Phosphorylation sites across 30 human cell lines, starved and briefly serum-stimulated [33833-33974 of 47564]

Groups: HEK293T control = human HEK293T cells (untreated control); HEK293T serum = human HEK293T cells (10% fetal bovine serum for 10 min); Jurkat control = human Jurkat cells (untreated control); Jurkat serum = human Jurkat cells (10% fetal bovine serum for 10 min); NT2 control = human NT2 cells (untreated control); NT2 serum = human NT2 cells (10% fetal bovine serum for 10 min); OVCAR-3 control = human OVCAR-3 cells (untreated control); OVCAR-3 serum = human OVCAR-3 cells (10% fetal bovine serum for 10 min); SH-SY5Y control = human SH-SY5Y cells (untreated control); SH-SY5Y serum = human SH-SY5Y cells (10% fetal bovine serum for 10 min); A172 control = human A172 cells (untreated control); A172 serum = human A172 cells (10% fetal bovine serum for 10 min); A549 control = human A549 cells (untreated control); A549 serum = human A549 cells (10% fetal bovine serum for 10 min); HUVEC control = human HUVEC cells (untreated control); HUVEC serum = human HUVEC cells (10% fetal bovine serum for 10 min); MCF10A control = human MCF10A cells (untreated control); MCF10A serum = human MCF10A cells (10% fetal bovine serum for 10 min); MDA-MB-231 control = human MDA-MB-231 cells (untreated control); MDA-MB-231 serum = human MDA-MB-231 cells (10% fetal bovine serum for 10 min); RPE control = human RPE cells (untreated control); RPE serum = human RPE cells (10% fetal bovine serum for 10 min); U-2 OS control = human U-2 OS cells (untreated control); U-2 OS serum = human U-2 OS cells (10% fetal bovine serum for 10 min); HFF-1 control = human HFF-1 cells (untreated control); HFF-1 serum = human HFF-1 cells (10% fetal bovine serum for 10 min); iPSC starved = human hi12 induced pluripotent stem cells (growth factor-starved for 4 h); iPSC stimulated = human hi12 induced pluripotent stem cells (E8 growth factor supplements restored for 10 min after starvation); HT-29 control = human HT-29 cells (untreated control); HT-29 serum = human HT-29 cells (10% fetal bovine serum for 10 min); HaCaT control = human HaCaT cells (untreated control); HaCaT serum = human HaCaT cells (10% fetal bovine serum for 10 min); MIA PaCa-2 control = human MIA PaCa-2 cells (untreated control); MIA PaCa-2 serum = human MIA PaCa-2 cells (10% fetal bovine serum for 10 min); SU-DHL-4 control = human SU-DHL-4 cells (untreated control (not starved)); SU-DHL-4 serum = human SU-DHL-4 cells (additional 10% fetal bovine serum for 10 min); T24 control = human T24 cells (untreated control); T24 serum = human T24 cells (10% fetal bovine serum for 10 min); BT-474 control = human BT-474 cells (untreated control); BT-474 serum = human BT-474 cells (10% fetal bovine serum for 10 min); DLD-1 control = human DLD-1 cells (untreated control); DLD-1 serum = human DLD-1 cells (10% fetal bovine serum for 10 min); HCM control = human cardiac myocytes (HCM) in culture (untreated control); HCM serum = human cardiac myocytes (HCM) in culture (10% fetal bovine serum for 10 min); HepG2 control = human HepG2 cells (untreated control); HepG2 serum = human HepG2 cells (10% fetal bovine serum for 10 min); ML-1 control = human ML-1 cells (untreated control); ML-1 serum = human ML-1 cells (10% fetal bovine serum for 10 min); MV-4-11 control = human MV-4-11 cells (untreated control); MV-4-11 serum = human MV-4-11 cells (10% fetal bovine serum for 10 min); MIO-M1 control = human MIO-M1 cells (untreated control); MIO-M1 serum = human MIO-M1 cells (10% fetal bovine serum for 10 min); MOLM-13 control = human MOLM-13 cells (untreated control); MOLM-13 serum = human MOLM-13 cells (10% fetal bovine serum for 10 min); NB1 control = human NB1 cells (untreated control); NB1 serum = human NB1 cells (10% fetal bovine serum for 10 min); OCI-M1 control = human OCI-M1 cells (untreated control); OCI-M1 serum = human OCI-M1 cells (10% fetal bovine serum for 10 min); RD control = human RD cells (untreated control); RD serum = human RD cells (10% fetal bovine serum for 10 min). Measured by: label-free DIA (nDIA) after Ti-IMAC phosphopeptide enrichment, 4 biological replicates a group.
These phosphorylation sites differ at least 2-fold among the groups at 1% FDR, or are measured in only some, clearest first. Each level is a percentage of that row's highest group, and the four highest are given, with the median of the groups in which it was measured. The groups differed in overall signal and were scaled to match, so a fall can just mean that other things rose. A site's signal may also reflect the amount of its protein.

TLK2 T300 (Serine/threonine-protein kinase tousled-like 2) [Q86UE8]: SH-SY5Y control (100), SH-SY5Y serum (83), MIO-M1 control (68), MIO-M1 serum (66), median of 14 (30); RPS19 T36 (Small ribosomal subunit protein eS19) [P39019]: MOLM-13 serum (100), MV-4-11 control (52), MV-4-11 serum (51), MOLM-13 control (50), median of 6 (50); KAT6B S362 (Histone acetyltransferase KAT6B) [Q8WYB5]: SH-SY5Y serum (100), BT-474 serum (25), BT-474 control (24), iPSC stimulated (12), median of 12 (7); PLEKHG1 S1326 (Pleckstrin homology domain-containing family G member 1) [Q9ULL1]: OVCAR-3 control (100), OVCAR-3 serum (70), MIO-M1 control (47), MIO-M1 serum (2); PXN S109 (Paxillin) [P49023]: T24 serum (100), OVCAR-3 serum (23), U-2 OS serum (19), T24 control (5), median of 6 (5); PALM3 S93 (Paralemmin-3) [A6NDB9]: iPSC starved (100), iPSC stimulated (77), SH-SY5Y control (32), NB1 serum (22), median of 10 (9); SH3RF2 Y554 (E3 ubiquitin-protein ligase SH3RF2) [Q8TEC5]: MCF10A serum (100), MCF10A control (78), ML-1 serum (77), RPE control (50), median of 8 (28); TOR1AIP2 S13 (Torsin-1A-interacting protein 2) [Q8NFQ8]: MIA PaCa-2 control (100), SU-DHL-4 serum (96), SU-DHL-4 control (82), MIA PaCa-2 serum (73), median of 14 (18); TTC7B S630 (Tetratricopeptide repeat protein 7B) [Q86TV6]: HUVEC control (100), HCM control (94), RPE control (82), RPE serum (77), median of 14 (50); AZI2 S300 (5-azacytidine-induced protein 2) [Q9H6S1]: HCM serum (100), U-2 OS serum (74), NB1 serum (64), HCM control (4), median of 6 (4); TBC1D2B S267 (TBC1 domain family member 2B) [Q9UPU7]: SH-SY5Y control (100), T24 serum (37), T24 control (35), SH-SY5Y serum (14), median of 6 (14); RBBP6 S1626 (E3 ubiquitin-protein ligase RBBP6) [Q7Z6E9]: SU-DHL-4 serum (100), SU-DHL-4 control (45), OCI-M1 control (21), BT-474 control (18), median of 10 (15); OCLN Y315 (Occludin) [Q16625]: MIA PaCa-2 serum (100), HT-29 control (56), U-2 OS serum (22), U-2 OS control (13), median of 8 (10); PRXL2C S12 (Peroxiredoxin-like 2C) [Q7RTV5]: HCM serum (100), HCM control (63), MIO-M1 serum (19), HFF-1 serum (18), median of 14 (10); CDK5RAP2 S1490 (CDK5 regulatory subunit-associated protein 2) [Q96SN8]: OCI-M1 serum (100), OCI-M1 control (89), HT-29 control (77), MOLM-13 control (57), median of 12 (51); HEPH S1145 (Hephaestin) [Q9BQS7]: HCM serum (100), HCM control (32), OCI-M1 serum (19), iPSC stimulated (17), median of 10 (16); CAMSAP2 S1011 (Calmodulin-regulated spectrin-associated protein 2) [Q08AD1]: HCM control (100), MIO-M1 serum (26), HCM serum (24), ML-1 serum (11), median of 8 (9); ARAF Y155 (Serine/threonine-protein kinase A-Raf) [P10398]: U-2 OS serum (100), A549 control (57), A549 serum (53), SU-DHL-4 control (30), median of 10 (20); GRIP2 S824 (Glutamate receptor-interacting protein 2) [Q9C0E4]: NT2 serum (100), NT2 control (<1); AHNAK2 S3334 (Protein AHNAK2) [Q8IVF2]: HaCaT control (100), HaCaT serum (38), A549 control (20), MIA PaCa-2 serum (5), median of 6 (5); SGO2 T497 (Shugoshin 2) [Q562F6]: RD serum (100), RD control (78), T24 serum (31), iPSC stimulated (27), median of 18 (19).
GDAP1 S346 (Ganglioside-induced differentiation-associated protein 1) [Q8TB36]: NB1 serum (100), NB1 control (83), BT-474 control (15), BT-474 serum (<1); SRA1 S224 (Steroid receptor RNA activator 1) [Q9HD15]: OCI-M1 control (100), OCI-M1 serum (78), OVCAR-3 control (66), OVCAR-3 serum (49), median of 16 (27); UBQLN2 S621 (Ubiquilin-2) [Q9UHD9]: SU-DHL-4 serum (100), SU-DHL-4 control (51), NT2 serum (4), NT2 control (2); HK2 S415 (Hexokinase-2) [P52789]: OCI-M1 control (100), HCM serum (89), HCM control (73), DLD-1 serum (56), median of 12 (40); KIAA1671 T1165 (Uncharacterized protein KIAA1671) [Q9BY89]: HaCaT control (100), HaCaT serum (63), MCF10A control (57), MCF10A serum (54), median of 14 (34); CSDE1 S338 (Cold shock domain-containing protein E1) [O75534]: MOLM-13 serum (100), MOLM-13 control (58), SU-DHL-4 control (42), iPSC starved (37), median of 10 (21); USP51 S356 (Ubiquitin carboxyl-terminal hydrolase 51) [Q70EK9]: ML-1 serum (100), HCM serum (75), OCI-M1 serum (59), OCI-M1 control (50), median of 16 (31); IRS2 Y542 (Insulin receptor substrate 2) [Q9Y4H2]: MCF10A serum (100), MCF10A control (44), HT-29 serum (10), HT-29 control (2); USP40 S436 (Ubiquitin carboxyl-terminal hydrolase 40) [Q9NVE5]: RD serum (100), RD control (65), MDA-MB-231 serum (53), MV-4-11 control (48), median of 18 (22); ACAP1 T389 (Arf-GAP with coiled-coil, ANK repeat and PH domain-containing protein 1) [Q15027]: SU-DHL-4 control (100), iPSC starved (96), iPSC stimulated (69), SU-DHL-4 serum (61), median of 8 (43); SPTBN1 S333 (Spectrin beta chain, non-erythrocytic 1) [Q01082]: HUVEC serum (100), HUVEC control (99), HCM control (85), HCM serum (56), median of 14 (18); BCL11A S74 (BCL11 transcription factor A) [Q9H165]: SU-DHL-4 control (100), SU-DHL-4 serum (50), Jurkat control (21), Jurkat serum (18), median of 6 (18); TOPORS S864 (E3 ubiquitin-protein ligase Topors) [Q9NS56]: iPSC starved (100), RD control (82), NT2 control (45), MDA-MB-231 control (43), median of 28 (16); VCPIP1 S1132 (Deubiquitinating protein VCPIP1) [Q96JH7]: OVCAR-3 serum (100), T24 serum (74), MDA-MB-231 control (69), MDA-MB-231 serum (65), median of 24 (27); NSD1 S117 (Histone-lysine N-methyltransferase, H3 lysine-36 specific) [Q96L73]: NT2 serum (100), BT-474 control (40), DLD-1 control (27), T24 serum (25), median of 12 (15); NPM1 T279 (Nucleophosmin) [P06748]: U-2 OS serum (100), OCI-M1 control (87), OCI-M1 serum (63), U-2 OS control (49), median of 10 (20); CXXC1 T150 (CXXC-type zinc finger protein 1) [Q9P0U4]: SH-SY5Y control (100), iPSC starved (81), SH-SY5Y serum (73), NT2 control (53), median of 18 (27); PTBP3 S165 (Polypyrimidine tract-binding protein 3) [O95758]: MV-4-11 serum (100), MV-4-11 control (99), MOLM-13 control (12), MOLM-13 serum (1); SYMPK S1169 (Symplekin) [Q92797]: SH-SY5Y serum (100), SH-SY5Y control (98), MDA-MB-231 control (63), MDA-MB-231 serum (2); DCTN1 S919 (Dynactin subunit 1) [Q14203]: MIO-M1 serum (100), ML-1 serum (76), RD serum (61), MIO-M1 control (59), median of 18 (26); PDLIM1 S31 (PDZ and LIM domain protein 1) [O00151]: OVCAR-3 control (100), OVCAR-3 serum (48), MV-4-11 control (2), MV-4-11 serum (2).
EXOC3 S723 (Exocyst complex component 3) [O60645]: U-2 OS serum (100), HCM serum (99), U-2 OS control (91), NB1 control (86), median of 22 (39); CARMIL2 S1157 (Capping protein, Arp2/3 and myosin-I linker protein 2) [Q6F5E8]: Jurkat control (100), SU-DHL-4 serum (32), Jurkat serum (23), NB1 control (9), median of 6 (9); ATIC S112 (Bifunctional purine biosynthesis protein ATIC) [P31939]: iPSC starved (100), MOLM-13 control (82), MOLM-13 serum (72), iPSC stimulated (68), median of 10 (17); TOPBP1 T1062 (DNA topoisomerase 2-binding protein 1) [Q92547]: RD control (100), RD serum (88), MIO-M1 control (37), BT-474 control (34), median of 16 (20); HNRNPD S82 (Heterogeneous nuclear ribonucleoprotein D0) [Q14103]: SU-DHL-4 serum (100), Jurkat control (70), Jurkat serum (69), SU-DHL-4 control (18), median of 10 (12); MASTL S657 (Serine/threonine-protein kinase greatwall) [Q96GX5]: NT2 control (100), NT2 serum (48), HEK293T control (30), BT-474 control (28), median of 10 (15); BAP1 S327 (Ubiquitin carboxyl-terminal hydrolase BAP1) [Q92560]: Jurkat serum (100), Jurkat control (100), U-2 OS serum (99), SU-DHL-4 control (99), median of 60 (54); ITPRID2 S1053 (Protein ITPRID2) [P28290]: HCM control (100), HUVEC control (73), MCF10A control (59), DLD-1 control (49), median of 16 (23); FGD5 S632 (FYVE, RhoGEF and PH domain-containing protein 5) [Q6ZNL6]: HUVEC control (100), HUVEC serum (82), iPSC starved (11), iPSC stimulated (8); NAT10 S67 (RNA cytidine acetyltransferase) [Q9H0A0]: SU-DHL-4 control (100), SU-DHL-4 serum (66), MOLM-13 serum (61), MOLM-13 control (59), median of 6 (59); AGTPBP1 S686 (Cytosolic carboxypeptidase 1) [Q9UPW5]: A549 serum (100), ML-1 serum (93), ML-1 control (88), NB1 serum (80), median of 20 (43); FOXO4 S64 (Forkhead box protein O4) [P98177]: iPSC starved (100), iPSC stimulated (90), HEK293T control (79), RD serum (50), median of 8 (38); SOX15 S188 (Transcription factor SOX-15) [O60248]: HaCaT serum (100), HaCaT control (84), MCF10A serum (26), MCF10A control (11), median of 8 (9); PHLDB1 S563 (Pleckstrin homology-like domain family B member 1) [Q86UU1]: T24 control (100), T24 serum (76), HT-29 serum (72), HaCaT control (66), median of 16 (23); BCL9 T172 (B-cell CLL/lymphoma 9 protein) [O00512]: NT2 control (100), NT2 serum (61), OVCAR-3 control (48), OVCAR-3 serum (43), median of 14 (22); SFPQ T355 (Splicing factor, proline- and glutamine-rich) [P23246]: Jurkat control (100), SU-DHL-4 control (96), SU-DHL-4 serum (52), OCI-M1 serum (7), median of 6 (7); KCNH8 S765 (Voltage-gated delayed rectifier potassium channel KCNH8) [Q96L42]: NB1 control (100), NB1 serum (56), SH-SY5Y control (6), SH-SY5Y serum (1); F2R S396 (Proteinase-activated receptor 1) [P25116]: HCM control (100), HCM serum (90), HUVEC serum (85), HUVEC control (84), median of 6 (84); ZBTB18 S333 (Zinc finger and BTB domain-containing protein 18) [Q99592]: Jurkat serum (100), Jurkat control (78), A172 serum (10), A172 control (5); ZC3H13 S831 (Zinc finger CCCH domain-containing protein 13) [Q5T200]: Jurkat control (100), HEK293T control (91), Jurkat serum (65), OVCAR-3 control (61), median of 18 (34); RAB14 T203 (Ras-related protein Rab-14) [P61106]: HCM serum (100), MIO-M1 serum (79), MIO-M1 control (68), HCM control (59), median of 24 (37).
HINT1 S45 (Adenosine 5'-monophosphoramidase HINT1) [P49773]: NB1 control (100), SU-DHL-4 control (98), SU-DHL-4 serum (91), NB1 serum (83), median of 26 (26); PHB1 S213 (Prohibitin 1) [P35232]: Jurkat control (100), NT2 control (82), SU-DHL-4 control (59), MIA PaCa-2 serum (57), median of 14 (31); IRF8 S337 (Interferon regulatory factor 8) [Q02556]: SU-DHL-4 control (100), SU-DHL-4 serum (83), MOLM-13 control (5), MOLM-13 serum (4); CXCR4 S325 (C-X-C chemokine receptor type 4) [P61073]: SU-DHL-4 control (100), SU-DHL-4 serum (98), Jurkat control (69), Jurkat serum (60), median of 10 (47); ACLY Y213 (ATP-citrate synthase) [P53396]: SU-DHL-4 control (100), SU-DHL-4 serum (54), MV-4-11 serum (11), MV-4-11 control (<1); SMG1 Y56 (Serine/threonine-protein kinase SMG1) [Q96Q15]: MIO-M1 serum (100), U-2 OS serum (79), BT-474 control (69), A172 serum (40), median of 22 (15); FAM83D S369 (Protein FAM83D) [Q9H4H8]: OCI-M1 serum (100), OCI-M1 control (88), NT2 serum (33), Jurkat serum (30), median of 16 (10); HNRNPL S417 (Heterogeneous nuclear ribonucleoprotein L) [P14866]: Jurkat serum (100), Jurkat control (75), MV-4-11 serum (67), MV-4-11 control (54), median of 16 (27); MISP S84 (Mitotic interactor and substrate of PLK1) [Q8IVT2]: DLD-1 serum (100), A549 serum (93), OVCAR-3 serum (74), U-2 OS serum (62), median of 12 (9); PCDH7 Y980 (Protocadherin-7) [O60245]: OVCAR-3 control (100), HEK293T control (78), OVCAR-3 serum (75), HEK293T serum (75), median of 8 (8); STXBP4 S530 (Syntaxin-binding protein 4) [Q6ZWJ1]: ML-1 control (100), ML-1 serum (72), HEK293T serum (41), HEK293T control (28), median of 6 (28); NADK T72 (NAD kinase) [O95544]: HT-29 serum (100), HT-29 control (85), DLD-1 control (38), DLD-1 serum (35), median of 12 (21); CEP170 T174 (Centrosomal protein of 170 kDa) [Q5SW79]: A172 serum (100), RPE serum (69), HUVEC serum (17), HUVEC control (14), median of 8 (5); JADE3 S556 (Protein Jade-3) [Q92613]: U-2 OS serum (100), U-2 OS control (80), Jurkat serum (59), iPSC stimulated (58), median of 12 (26); ZNF483 T19 (Zinc finger protein 483) [Q8TF39]: NT2 control (100), NT2 serum (37), SU-DHL-4 serum (2), SU-DHL-4 control (1); MECP2 S80 (Methyl-CpG-binding protein 2) [P51608]: HFF-1 control (100), T24 control (95), T24 serum (89), HFF-1 serum (87), median of 60 (51); TFEB S74 (Transcription factor EB) [P19484]: A172 serum (100), RPE serum (74), A172 control (71), HaCaT serum (68), median of 14 (21); ACTR5 S76 (Actin-related protein 5) [Q9H9F9]: OCI-M1 control (100), OCI-M1 serum (83), iPSC starved (44), SU-DHL-4 control (32), median of 8 (19); SETDB1 S193 (Histone-lysine N-methyltransferase SETDB1) [Q15047]: OCI-M1 serum (100), OCI-M1 control (66), NT2 serum (50), NB1 control (49), median of 12 (28); INPPL1 S158 (Phosphatidylinositol 3,4,5-trisphosphate 5-phosphatase 2) [O15357]: NB1 serum (100), OVCAR-3 serum (55), NB1 control (5), OVCAR-3 control (1); NCOR1 S1952 (Nuclear receptor corepressor 1) [O75376]: OVCAR-3 serum (100), SU-DHL-4 control (87), SU-DHL-4 serum (77), T24 serum (73), median of 20 (23).
SH2B1 S580 (SH2B adapter protein 1) [Q9NRF2]: T24 serum (100), ML-1 control (63), HUVEC control (61), ML-1 serum (41), median of 18 (16); MAP3K1 Y299 (Mitogen-activated protein kinase kinase kinase 1) [Q13233]: MV-4-11 serum (100), OCI-M1 control (39), OCI-M1 serum (38), iPSC stimulated (14), median of 8 (14); PDE4DIP Y683 (Myomegalin) [Q5VU43]: RPE control (100), HEK293T serum (67), HFF-1 control (60), HFF-1 serum (52), median of 14 (21); SLC8A3 S382 (Sodium/calcium exchanger 3) [P57103]: NB1 control (100), NB1 serum (99), SH-SY5Y serum (46), SH-SY5Y control (23), median of 8 (7); SLC29A1 S266 (Equilibrative nucleoside transporter 1) [Q99808]: iPSC starved (100), Jurkat serum (72), iPSC stimulated (68), U-2 OS serum (63), median of 32 (38); PCNT S410 (Pericentrin) [O95613]: NB1 control (100), NB1 serum (9), HUVEC control (3), HUVEC serum (<1); CLIC4 S132 (Chloride intracellular channel protein 4) [Q9Y696]: HCM control (100), HCM serum (95), MIO-M1 serum (21), MIO-M1 control (18), median of 8 (16); RESF1 S648 (Retroelement silencing factor 1) [Q9HCM1]: MV-4-11 control (100), MV-4-11 serum (91), T24 serum (25), Jurkat control (23), median of 8 (21); AHNAK2 S2006 (Protein AHNAK2) [Q8IVF2]: HaCaT serum (100), MIA PaCa-2 control (83), A172 control (59), A172 serum (50), median of 10 (39); NDUFS3 S110 (NADH dehydrogenase [ubiquinone] iron-sulfur protein 3, mitochondrial) [O75489]: HEK293T control (100), RD serum (3), RD control (2), HEK293T serum (1); THBS2 S258 (Thrombospondin-2) [P35442]: HCM control (100), HCM serum (99), HFF-1 serum (9), HFF-1 control (9); CDS2 T51 (Phosphatidate cytidylyltransferase 2) [O95674]: MDA-MB-231 serum (100), MDA-MB-231 control (76), T24 serum (52), A549 serum (47), median of 28 (22); SRGAP1 T1004 (SLIT-ROBO Rho GTPase-activating protein 1) [Q7Z6B7]: HUVEC serum (100), HUVEC control (79), DLD-1 serum (45), DLD-1 control (<1); RBBP6 S873 (E3 ubiquitin-protein ligase RBBP6) [Q7Z6E9]: NT2 control (100), HEK293T control (96), HepG2 control (95), HepG2 serum (87), median of 60 (43); TNS4 S248 (Tensin-4) [Q8IZW8]: MCF10A serum (100), HT-29 serum (77), A549 serum (60), MCF10A control (47), median of 10 (22); KCNQ5 S447 (Potassium voltage-gated channel subfamily KQT member 5) [Q9NR82]: RD control (100), HFF-1 control (99), RD serum (78), NB1 serum (50), median of 18 (33); CA14 S325 (Carbonic anhydrase 14) [Q9ULX7]: NB1 serum (100), NB1 control (26), iPSC stimulated (16), iPSC starved (15), median of 8 (15); NPHP4 S480 (Nephrocystin-4) [O75161]: MV-4-11 control (100), A549 control (85), MV-4-11 serum (49), A549 serum (39), median of 8 (13); PAK6 S113 (Serine/threonine-protein kinase PAK 6) [Q9NQU5]: BT-474 serum (100), BT-474 control (100), MCF10A serum (89), DLD-1 serum (56), median of 12 (23); NFATC2 S814 (Nuclear factor of activated T-cells, cytoplasmic 2) [Q13469]: SU-DHL-4 control (100), SU-DHL-4 serum (95), HepG2 serum (53), HepG2 control (45), median of 10 (14); CARD14 S475 (Caspase recruitment domain-containing protein 14) [Q9BXL6]: DLD-1 control (100), DLD-1 serum (89), BT-474 control (25), BT-474 serum (1).
MPHOSPH8 S136 (M-phase phosphoprotein 8) [Q99549]: MV-4-11 serum (100), MOLM-13 serum (83), MOLM-13 control (55), MV-4-11 control (47), median of 24 (19); DCP2 S276 (m7GpppN-mRNA hydrolase) [Q8IU60]: SU-DHL-4 control (100), SU-DHL-4 serum (93), iPSC starved (85), MIA PaCa-2 control (70), median of 24 (36); NSD2 S421 (Histone-lysine N-methyltransferase NSD2) [O96028]: MOLM-13 control (100), SH-SY5Y serum (99), SH-SY5Y control (93), A549 control (91), median of 6 (91); AKNA S770 (Microtubule organization protein AKNA) [Q7Z591]: SU-DHL-4 serum (100), SU-DHL-4 control (63), Jurkat control (26), Jurkat serum (19), median of 6 (19); SLC9A5 S567 (Sodium/hydrogen exchanger 5) [Q14940]: HUVEC control (100), HUVEC serum (56), MIA PaCa-2 serum (55), HCM serum (48), median of 10 (38); TFEB S61 (Transcription factor EB) [P19484]: SU-DHL-4 serum (100), SU-DHL-4 control (60), Jurkat serum (10), Jurkat control (7); TRIP11 S1854 (Thyroid receptor-interacting protein 11) [Q15643]: DLD-1 control (100), iPSC stimulated (54), RD serum (46), DLD-1 serum (44), median of 20 (8); C6orf132 S98 (Uncharacterized protein C6orf132) [Q5T0Z8]: OVCAR-3 control (100), OVCAR-3 serum (99), DLD-1 control (3), DLD-1 serum (2); PSMG1 S180 (Proteasome assembly chaperone 1) [O95456]: SH-SY5Y control (100), SH-SY5Y serum (84), OCI-M1 control (74), OCI-M1 serum (72), median of 10 (36); DRG1 S74 (Developmentally-regulated GTP-binding protein 1) [Q9Y295]: DLD-1 control (100), MOLM-13 serum (61), MOLM-13 control (57), NT2 control (54), median of 18 (18); TAGAP S354 (T-cell activation Rho GTPase-activating protein) [Q8N103]: SU-DHL-4 control (100), SU-DHL-4 serum (74), MV-4-11 serum (25), MV-4-11 control (23), median of 8 (16); TPD52L2 S166 (Tumor protein D54) [O43399]: MDA-MB-231 control (100), ML-1 control (73), HEK293T control (64), NT2 control (52), median of 30 (21); VANGL1 T47 (Vang-like protein 1) [Q8TAA9]: HepG2 serum (100), HepG2 control (57), OCI-M1 control (27), MV-4-11 control (18), median of 8 (6); NCOA7 S565 (Nuclear receptor coactivator 7) [Q8NI08]: SU-DHL-4 serum (100), HUVEC serum (90), NB1 control (85), HUVEC control (81), median of 10 (50); PSD3 S355 (PH and SEC7 domain-containing protein 3) [Q9NYI0]: RPE serum (100), MDA-MB-231 control (13), RPE control (9), MDA-MB-231 serum (2); SYNPO S548 (Synaptopodin) [Q8N3V7]: ML-1 control (100), HUVEC control (87), U-2 OS control (63), A172 control (58), median of 8 (48); FZR1 S42 (Fizzy-related protein homolog) [Q9UM11]: HEK293T serum (100), A549 serum (68), HCM serum (16), HCM control (12), median of 6 (12); FASN S2417 (Fatty acid synthase) [P49327]: BT-474 control (100), BT-474 serum (67), NT2 serum (51), NT2 control (1); SPAG7 S11 (Sperm-associated antigen 7) [O75391]: iPSC starved (100), iPSC stimulated (93), OCI-M1 control (38), A549 control (29), median of 10 (26); TICAM2 S41 (TIR domain-containing adapter molecule 2) [Q86XR7]: HCM control (100), MIO-M1 control (56), HCM serum (36), MIO-M1 serum (34), median of 10 (13); GPR162 S539 (Probable G-protein coupled receptor 162) [Q16538]: NB1 serum (100), NB1 control (98), RD control (39), HCM serum (36), median of 14 (14).
DSC3 T800 (Desmocollin-3) [Q14574]: HaCaT control (100), HaCaT serum (48), MCF10A control (16), HepG2 control (12), median of 6 (12); PA2G4 S361 (Proliferation-associated protein 2G4) [Q9UQ80]: HaCaT serum (100), OCI-M1 serum (92), HaCaT control (86), A549 control (86), median of 50 (51); IGSF9 S976 (Protein turtle homolog A) [Q9P2J2]: OVCAR-3 serum (100), OVCAR-3 control (92), HaCaT serum (60), HaCaT control (19), median of 12 (9); MAP4K5 S845 (Mitogen-activated protein kinase kinase kinase kinase 5) [Q9Y4K4]: RD serum (100), HUVEC serum (86), ML-1 serum (51), RPE serum (32), median of 14 (20); IGF2BP3 S481 (Insulin-like growth factor 2 mRNA-binding protein 3) [O00425]: SU-DHL-4 control (100), SU-DHL-4 serum (78), HepG2 serum (29), HepG2 control (21), median of 8 (13); RALY S135 (RNA-binding protein Raly) [Q9UKM9]: HT-29 control (100), HT-29 serum (98), SU-DHL-4 control (93), HFF-1 control (89), median of 60 (55); CMTR1 S26 (Cap-specific mRNA (nucleoside-2'-O-)-methyltransferase 1) [Q8N1G2]: U-2 OS serum (100), U-2 OS control (1); SZRD1 T121 (SUZ RNA-binding domain-containing) [Q7Z422]: MIO-M1 serum (100), HEK293T control (91), ML-1 serum (81), ML-1 control (54), median of 18 (21); EEIG1 S204 (Early estrogen-induced gene 1 protein) [Q5T9C2]: MCF10A serum (100), OVCAR-3 serum (76), ML-1 serum (57), T24 serum (44), median of 10 (35); PHF3 S299 (PHD finger protein 3) [Q92576]: Jurkat control (100), MIA PaCa-2 serum (80), OVCAR-3 serum (80), T24 serum (62), median of 26 (16); STAM Y198 (Signal transducing adapter molecule 1) [Q92783]: NB1 serum (100), NB1 control (95), MCF10A serum (83), HCM control (16), median of 12 (7); PABPC1 S599 (Polyadenylate-binding protein 1) [P11940]: iPSC stimulated (100), MDA-MB-231 serum (65), OCI-M1 serum (51), MDA-MB-231 control (47), median of 8 (38); CGREF1 S201 (Cell growth regulator with EF hand domain protein 1) [Q99674]: MOLM-13 control (100), HepG2 serum (92), MOLM-13 serum (88), HepG2 control (50), median of 6 (50); SIPA1 Y775 (Signal-induced proliferation-associated protein 1) [Q96FS4]: MOLM-13 serum (100), ML-1 serum (4), ML-1 control (3), MOLM-13 control (1); SYBU S241 (Syntabulin) [Q9NX95]: HT-29 serum (100), HT-29 control (69), A172 serum (5), A172 control (2); KTN1 S1289 (Kinectin) [Q86UP2]: HCM serum (100), HCM control (36), HepG2 serum (23), SU-DHL-4 control (22), median of 24 (10).